## Crude membrane proteome of mouse liver, from untreated and high-fat diet plus ethanol mice, and of mouse lung [1-124 of 993]

Crude membrane fractions were prepared from the livers of untreated mice, from the livers of mice fed a high-fat diet with ethanol in their drinking water, and from the lungs of untreated mice. The diet and ethanol combination models the overlap of non-alcoholic and alcoholic fatty liver disease. The membranes were solubilised in deoxycholate and digested with SP4, a method that precipitates proteins onto glass beads with organic solvent before trypsin digestion.

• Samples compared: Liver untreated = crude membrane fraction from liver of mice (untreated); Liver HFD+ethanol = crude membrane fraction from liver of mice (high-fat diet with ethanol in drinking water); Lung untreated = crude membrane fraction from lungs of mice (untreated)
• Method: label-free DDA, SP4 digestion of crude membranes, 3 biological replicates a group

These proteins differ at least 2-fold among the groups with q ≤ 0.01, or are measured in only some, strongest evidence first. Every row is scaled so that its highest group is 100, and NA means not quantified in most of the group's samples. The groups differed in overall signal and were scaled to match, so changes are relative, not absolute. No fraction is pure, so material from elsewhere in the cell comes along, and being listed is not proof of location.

• Sord Sorbitol dehydrogenase [Q64442]; Liver untreated = 100, Liver HFD+ethanol = 88, Lung untreated = <1
• Ahnak AHNAK nucleoprotein [E9Q616]; Liver untreated = <1, Liver HFD+ethanol = <1, Lung untreated = 100
• Cavin2 Caveolae-associated protein 2 [Q63918]; Liver untreated = <1, Liver HFD+ethanol = NA, Lung untreated = 100
• Ass1 Argininosuccinate synthase [P16460]; Liver untreated = 100, Liver HFD+ethanol = 38, Lung untreated = <1
• Hmcn2 Hemicentin-2 [A2AJ76]; Liver untreated = 100, Liver HFD+ethanol = 34, Lung untreated = <1
• Fmo2 Dimethylaniline monooxygenase [N-oxide-forming] 2 [Q8K2I3]; Liver untreated = <1, Liver HFD+ethanol = <1, Lung untreated = 100
• Acsbg1 [A0A1B0GSX6]; Liver untreated = <1, Liver HFD+ethanol = <1, Lung untreated = 100
• Elovl7 Very long chain fatty acid elongase 7 [Q9D2Y9]; Liver untreated = 100, Liver HFD+ethanol = 69, Lung untreated = <1
• Acox1 Peroxisomal acyl-coenzyme A oxidase 1 [Q9R0H0]; Liver untreated = 100, Liver HFD+ethanol = 55, Lung untreated = <1
• Fbn1 Fibrillin-1 [Q61554]; Liver untreated = <1, Liver HFD+ethanol = NA, Lung untreated = 100
• Col6a1 Collagen alpha-1(VI) chain [Q04857]; Liver untreated = <1, Liver HFD+ethanol = <1, Lung untreated = 100
• Nherf2 Na(+)/H(+) exchange regulatory cofactor NHE-RF2 [Q9JHL1]; Liver untreated = <1, Liver HFD+ethanol = <1, Lung untreated = 100
• Myh10 Myosin-10 [Q61879]; Liver untreated = NA, Liver HFD+ethanol = <1, Lung untreated = 100
• Aldob Fructose-bisphosphate aldolase B [Q91Y97]; Liver untreated = 100, Liver HFD+ethanol = 98, Lung untreated = <1
• Plvap Plasmalemma vesicle-associated protein [Q91VC4]; Liver untreated = <1, Liver HFD+ethanol = <1, Lung untreated = 100
• Thoc3 THO complex subunit 3 [Q8VE80]; Liver untreated = 100, Liver HFD+ethanol = 66, Lung untreated = <1
• Dhx9 ATP-dependent RNA helicase A [O70133]; Liver untreated = <1, Liver HFD+ethanol = <1, Lung untreated = 100
• Aldh1l1 Cytosolic 10-formyltetrahydrofolate dehydrogenase [Q8R0Y6]; Liver untreated = 100, Liver HFD+ethanol = 75, Lung untreated = <1
• Cyp2d26 Cytochrome P450 2D26 [Q8CIM7]; Liver untreated = 55, Liver HFD+ethanol = 100, Lung untreated = <1
• Ehd2 EH domain-containing protein 2 [Q8BH64]; Liver untreated = <1, Liver HFD+ethanol = NA, Lung untreated = 100
• Myo1c Unconventional myosin-Ic [Q9WTI7]; Liver untreated = <1, Liver HFD+ethanol = <1, Lung untreated = 100
• Myh11 Myosin-11 [A0A338P6K2]; Liver untreated = NA, Liver HFD+ethanol = <1, Lung untreated = 100
• Dync1h1 Cytoplasmic dynein 1 heavy chain 1 [Q9JHU4]; Liver untreated = <1, Liver HFD+ethanol = <1, Lung untreated = 100
• Macroh2a1 Core histone macro-H2A.1 [Q9QZQ8]; Liver untreated = 1, Liver HFD+ethanol = <1, Lung untreated = 100
• Itgb2 Integrin beta-2 [P11835]; Liver untreated = <1, Liver HFD+ethanol = 14, Lung untreated = 100
• Slc27a2 Long-chain fatty acid transport protein 2 [O35488]; Liver untreated = 100, Liver HFD+ethanol = 97, Lung untreated = <1
• Glul Glutamine synthetase [P15105]; Liver untreated = 97, Liver HFD+ethanol = 100, Lung untreated = <1
• Amn Protein amnionless [Q99JB7]; Liver untreated = 100, Liver HFD+ethanol = 88, Lung untreated = <1
• Ackr3 Atypical chemokine receptor 3 [P56485]; Liver untreated = 100, Liver HFD+ethanol = 59, Lung untreated = <1
• Asl Argininosuccinate lyase [Q91YI0]; Liver untreated = 100, Liver HFD+ethanol = 58, Lung untreated = <1
• Ehd4 EH domain-containing protein 4 [Q9EQP2]; Liver untreated = <1, Liver HFD+ethanol = <1, Lung untreated = 100
• Supt5h Transcription elongation factor SPT5 [O55201]; Liver untreated = <1, Liver HFD+ethanol = <1, Lung untreated = 100
• Flna Filamin-A [Q8BTM8]; Liver untreated = <1, Liver HFD+ethanol = <1, Lung untreated = 100
• Aldh7a1 Alpha-aminoadipic semialdehyde dehydrogenase [Q9DBF1]; Liver untreated = 100, Liver HFD+ethanol = 46, Lung untreated = <1
• Adh1 Alcohol dehydrogenase 1 [P00329]; Liver untreated = 100, Liver HFD+ethanol = 69, Lung untreated = 2
• Saa3 Serum amyloid A-3 protein [P04918]; Liver untreated = 100, Liver HFD+ethanol = 14, Lung untreated = <1
• Sult1a1 Sulfotransferase [E9QNL5]; Liver untreated = 100, Liver HFD+ethanol = 20, Lung untreated = <1
• Me1 NADP-dependent malic enzyme [P06801]; Liver untreated = 100, Liver HFD+ethanol = 24, Lung untreated = 1
• Gnaq Guanine nucleotide-binding protein G(q) subunit alpha [P21279]; Liver untreated = NA, Liver HFD+ethanol = <1, Lung untreated = 100
• Pgm1 Phosphoglucomutase-1 [Q9D0F9]; Liver untreated = 100, Liver HFD+ethanol = 19, Lung untreated = <1
• Plec Plectin [Q9QXS1]; Liver untreated = 1, Liver HFD+ethanol = 1, Lung untreated = 100
• Plin2 Perilipin-2 [P43883]; Liver untreated = 4, Liver HFD+ethanol = 100, Lung untreated = <1
• Gstm3 Glutathione S-transferase Mu 3 [P19639]; Liver untreated = 2, Liver HFD+ethanol = 100, Lung untreated = <1
• Col4a1 Collagen, type IV, alpha 1 [A0A1B0GSI7]; Liver untreated = 2, Liver HFD+ethanol = <1, Lung untreated = 100
• Scp2 Sterol carrier protein 2 [P32020]; Liver untreated = 100, Liver HFD+ethanol = 80, Lung untreated = 2
• Fah Fumarylacetoacetase [P35505]; Liver untreated = 100, Liver HFD+ethanol = 67, Lung untreated = <1
• Gsn Gelsolin [P13020]; Liver untreated = <1, Liver HFD+ethanol = 1, Lung untreated = 100
• Ehhadh Peroxisomal bifunctional enzyme [Q9DBM2]; Liver untreated = 96, Liver HFD+ethanol = 100, Lung untreated = 1
• Col6a2 Collagen alpha-2(VI) chain [Q02788]; Liver untreated = <1, Liver HFD+ethanol = NA, Lung untreated = 100
• Pspn Persephin [O70300]; Liver untreated = 100, Liver HFD+ethanol = 24, Lung untreated = <1
• Cyp4b1 Cytochrome P450 4B1 [Q64462]; Liver untreated = <1, Liver HFD+ethanol = <1, Lung untreated = 100
• Vim Vimentin [P20152]; Liver untreated = 2, Liver HFD+ethanol = 2, Lung untreated = 100
• Lamc1 Laminin subunit gamma-1 [F8VQJ3]; Liver untreated = <1, Liver HFD+ethanol = NA, Lung untreated = 100
• Lamb2 Laminin subunit beta-2 [Q61292]; Liver untreated = NA, Liver HFD+ethanol = <1, Lung untreated = 100
• Ctsd Cathepsin D [P18242]; Liver untreated = 22, Liver HFD+ethanol = 100, Lung untreated = 2
• Iqgap1 Ras GTPase-activating-like protein IQGAP1 [Q9JKF1]; Liver untreated = <1, Liver HFD+ethanol = <1, Lung untreated = 100
• Ngp Neutrophilic granule protein [O08692]; Liver untreated = <1, Liver HFD+ethanol = 2, Lung untreated = 100
• Gna13 Guanine nucleotide-binding protein subunit alpha-13 [P27601]; Liver untreated = 1, Liver HFD+ethanol = 3, Lung untreated = 100
• Bgn Biglycan [P28653]; Liver untreated = <1, Liver HFD+ethanol = <1, Lung untreated = 100
• Cd36 Platelet glycoprotein 4 [Q08857]; Liver untreated = <1, Liver HFD+ethanol = 3, Lung untreated = 100
• Tpm4 Tropomyosin alpha-4 chain [Q6IRU2]; Liver untreated = 2, Liver HFD+ethanol = 2, Lung untreated = 100
• Mtus1 Microtubule-associated tumor suppressor 1 homolog [Q5HZI1]; Liver untreated = 100, Liver HFD+ethanol = 65, Lung untreated = 2
• Ddt D-dopachrome decarboxylase [O35215]; Liver untreated = 100, Liver HFD+ethanol = 62, Lung untreated = <1
• Hacl1 2-hydroxyacyl-CoA lyase 1 [Q9QXE0]; Liver untreated = 73, Liver HFD+ethanol = 100, Lung untreated = <1
• Tns1 Tensin-1 [E9Q0S6]; Liver untreated = <1, Liver HFD+ethanol = NA, Lung untreated = 100
• Steap3 Metalloreductase STEAP3 [Q8CI59]; Liver untreated = <1, Liver HFD+ethanol = 6, Lung untreated = 100
• Icam1 Intercellular adhesion molecule 1 [P13597]; Liver untreated = <1, Liver HFD+ethanol = 4, Lung untreated = 100
• Pecam1 Platelet endothelial cell adhesion molecule [Q08481]; Liver untreated = NA, Liver HFD+ethanol = <1, Lung untreated = 100
• Myof Myoferlin [Q69ZN7]; Liver untreated = NA, Liver HFD+ethanol = 1, Lung untreated = 100
• Nipsnap1 Protein NipSnap homolog 1 [O55125]; Liver untreated = 100, Liver HFD+ethanol = 69, Lung untreated = 2
• Gstz1 Maleylacetoacetate isomerase [Q9WVL0]; Liver untreated = 100, Liver HFD+ethanol = 55, Lung untreated = 1
• Mme Neprilysin [Q61391]; Liver untreated = NA, Liver HFD+ethanol = <1, Lung untreated = 100
• Ugt1a1 UDP-glucuronosyltransferase 1A1 [Q63886]; Liver untreated = 64, Liver HFD+ethanol = 100, Lung untreated = 2
• Agl Glycogen debranching enzyme [F8VPN4]; Liver untreated = 100, Liver HFD+ethanol = 27, Lung untreated = <1
• Rida 2-iminobutanoate/2-iminopropanoate deaminase [P52760]; Liver untreated = 78, Liver HFD+ethanol = 100, Lung untreated = 1
• Anxa2 Annexin A2 [P07356]; Liver untreated = 3, Liver HFD+ethanol = 14, Lung untreated = 100
• Lap3 Cytosol aminopeptidase [Q9CPY7]; Liver untreated = 62, Liver HFD+ethanol = 100, Lung untreated = 3
• Msn Moesin [P26041]; Liver untreated = 4, Liver HFD+ethanol = 7, Lung untreated = 100
• H1-0 Histone H1.0 [P10922]; Liver untreated = 11, Liver HFD+ethanol = 2, Lung untreated = 100
• Dpysl2 Dihydropyrimidinase-related protein 2 [O08553]; Liver untreated = 1, Liver HFD+ethanol = 2, Lung untreated = 100
• Fmo5 Flavin-containing monooxygenase 5 [P97872]; Liver untreated = 38, Liver HFD+ethanol = 100, Lung untreated = 5
• Ptgis Prostacyclin synthase [O35074]; Liver untreated = NA, Liver HFD+ethanol = 1, Lung untreated = 100
• Ahcy Adenosylhomocysteinase [P50247]; Liver untreated = 100, Liver HFD+ethanol = 53, Lung untreated = 4
• Hspg2 Basement membrane-specific heparan sulfate proteoglycan core protein [E9PZ16]; Liver untreated = 2, Liver HFD+ethanol = 2, Lung untreated = 100
• Ehd1 EH domain-containing protein 1 [Q9WVK4]; Liver untreated = 8, Liver HFD+ethanol = 4, Lung untreated = 100
• Pcdhgb1 Protocadherin gamma B1 [Q91XX8]; Liver untreated = 7, Liver HFD+ethanol = 2, Lung untreated = 100
• Sypl1 Synaptophysin like 1 [D6RFU9]; Liver untreated = 4, Liver HFD+ethanol = 6, Lung untreated = 100
• Pm20d1 N-fatty-acyl-amino acid synthase/hydrolase PM20D1 [Q8C165]; Liver untreated = 69, Liver HFD+ethanol = 100, Lung untreated = 5
• Vcl Vinculin [Q64727]; Liver untreated = 2, Liver HFD+ethanol = 2, Lung untreated = 100
• Atp2b1 Plasma membrane calcium-transporting ATPase 1 [G5E829]; Liver untreated = <1, Liver HFD+ethanol = 3, Lung untreated = 100
• Ak6 Adenylate kinase isoenzyme 6 [Q8VCP8]; Liver untreated = 2, Liver HFD+ethanol = 2, Lung untreated = 100
• Gnai2 Guanine nucleotide-binding protein G(i) subunit alpha-2 [P08752]; Liver untreated = 4, Liver HFD+ethanol = 10, Lung untreated = 100
• Adgrv1 Adhesion G-protein coupled receptor V1 [Q8VHN7]; Liver untreated = 100, Liver HFD+ethanol = 55, Lung untreated = 1
• Spg11 Spatacsin [Q3UHA3]; Liver untreated = 3, Liver HFD+ethanol = 2, Lung untreated = 100
• Iigp1 Interferon-inducible GTPase 1 [Q9QZ85]; Liver untreated = 58, Liver HFD+ethanol = 100, Lung untreated = 3
• Cat Catalase [P24270]; Liver untreated = 100, Liver HFD+ethanol = 80, Lung untreated = 6
• Cyp2a12 Cytochrome P450 2A12 [P56593]; Liver untreated = 85, Liver HFD+ethanol = 100, Lung untreated = 4
• Idh1 Isocitrate dehydrogenase [NADP] cytoplasmic [O88844]; Liver untreated = 100, Liver HFD+ethanol = 45, Lung untreated = 5
• H2ac20/Hist2h2aa1 Histone H2A type 2-C [Q64523]; Liver untreated = 7, Liver HFD+ethanol = 3, Lung untreated = 100
• Nsf Vesicle-fusing ATPase [P46460]; Liver untreated = 3, Liver HFD+ethanol = 2, Lung untreated = 100
• Gstm1 Glutathione S-transferase Mu 1 [P10649]; Liver untreated = 49, Liver HFD+ethanol = 100, Lung untreated = 6
• Gsta3 Glutathione S-transferase A3 [P30115]; Liver untreated = 100, Liver HFD+ethanol = 64, Lung untreated = 6
• Hist1h2bp/H2bc12/H2bc4/… Histone H2B type 1-P [Q8CGP2]; Liver untreated = 10, Liver HFD+ethanol = 5, Lung untreated = 100
• Gulo L-gulonolactone oxidase [P58710]; Liver untreated = 100, Liver HFD+ethanol = 73, Lung untreated = 4
• Akr1c6 Estradiol 17 beta-dehydrogenase 5 [P70694]; Liver untreated = 100, Liver HFD+ethanol = 16, Lung untreated = <1
• Hmgb1 High mobility group protein B1 [P63158]; Liver untreated = 5, Liver HFD+ethanol = 5, Lung untreated = 100
• Itgb1 Integrin beta-1 [P09055]; Liver untreated = 6, Liver HFD+ethanol = 10, Lung untreated = 100
• Tst Thiosulfate sulfurtransferase [P52196]; Liver untreated = 100, Liver HFD+ethanol = 39, Lung untreated = 3
• Acot13 Acyl-coenzyme A thioesterase 13 [Q9CQR4]; Liver untreated = 100, Liver HFD+ethanol = 22, Lung untreated = 3
• Cemip2 Cell surface hyaluronidase [Q5FWI3]; Liver untreated = 2, Liver HFD+ethanol = 5, Lung untreated = 100
• Ugdh UDP-glucose 6-dehydrogenase [O70475]; Liver untreated = 41, Liver HFD+ethanol = 100, Lung untreated = 2
• Nyx Nyctalopin [P83503]; Liver untreated = 96, Liver HFD+ethanol = 100, Lung untreated = 5
• Eno1 Alpha-enolase [P17182]; Liver untreated = 100, Liver HFD+ethanol = 100, Lung untreated = 6
• Myo1b Unconventional myosin-Ib [P46735]; Liver untreated = 3, Liver HFD+ethanol = NA, Lung untreated = 100
• Vamp3 Vesicle-associated membrane protein 3 [P63024]; Liver untreated = 2, Liver HFD+ethanol = 8, Lung untreated = 100
• Tbrg4 FAST kinase domain-containing protein 4 [Q91YM4]; Liver untreated = 100, Liver HFD+ethanol = 79, Lung untreated = 4
• Lyn Tyrosine-protein kinase Lyn [P25911]; Liver untreated = NA, Liver HFD+ethanol = 2, Lung untreated = 100
• Tjp2 Tight junction protein 2 [Q9Z0U1]; Liver untreated = 2, Liver HFD+ethanol = NA, Lung untreated = 100
• Terf2ip Telomeric repeat-binding factor 2-interacting protein 1 [Q91VL8]; Liver untreated = 100, Liver HFD+ethanol = 82, Lung untreated = 6
• Bphl Serine hydrolase BPHL [Q8R164]; Liver untreated = 100, Liver HFD+ethanol = 53, Lung untreated = 3
• H4c1 Histone H4 [P62806]; Liver untreated = 11, Liver HFD+ethanol = 7, Lung untreated = 100
• Ralb Ras-related protein Ral-B [Q9JIW9]; Liver untreated = 6, Liver HFD+ethanol = 6, Lung untreated = 100
• Glg1 Golgi apparatus protein 1 [Q61543]; Liver untreated = 1, Liver HFD+ethanol = 8, Lung untreated = 100
• Adgrg1 Adhesion G-protein coupled receptor G1 [Q8K209]; Liver untreated = 46, Liver HFD+ethanol = 100, Lung untreated = 2

Hepatocyte enzymes such as sorbitol dehydrogenase, aldolase B, argininosuccinate synthase and lyase, and peroxisomal acyl-CoA oxidase 1 are highest in both liver groups and are barely measured in lung. Lung instead carries endothelial and caveolar proteins (Cavin2, Plvap, Ehd2, Ahnak), extracellular matrix components (fibrillin-1, collagen VI, laminin beta-1) and smooth-muscle myosin. Because this is a crude membrane preparation, it also contains cytosolic, ribosomal and nuclear proteins, and the lung signal includes blood and immune cells, as the leukocyte integrin Itgb2 shows.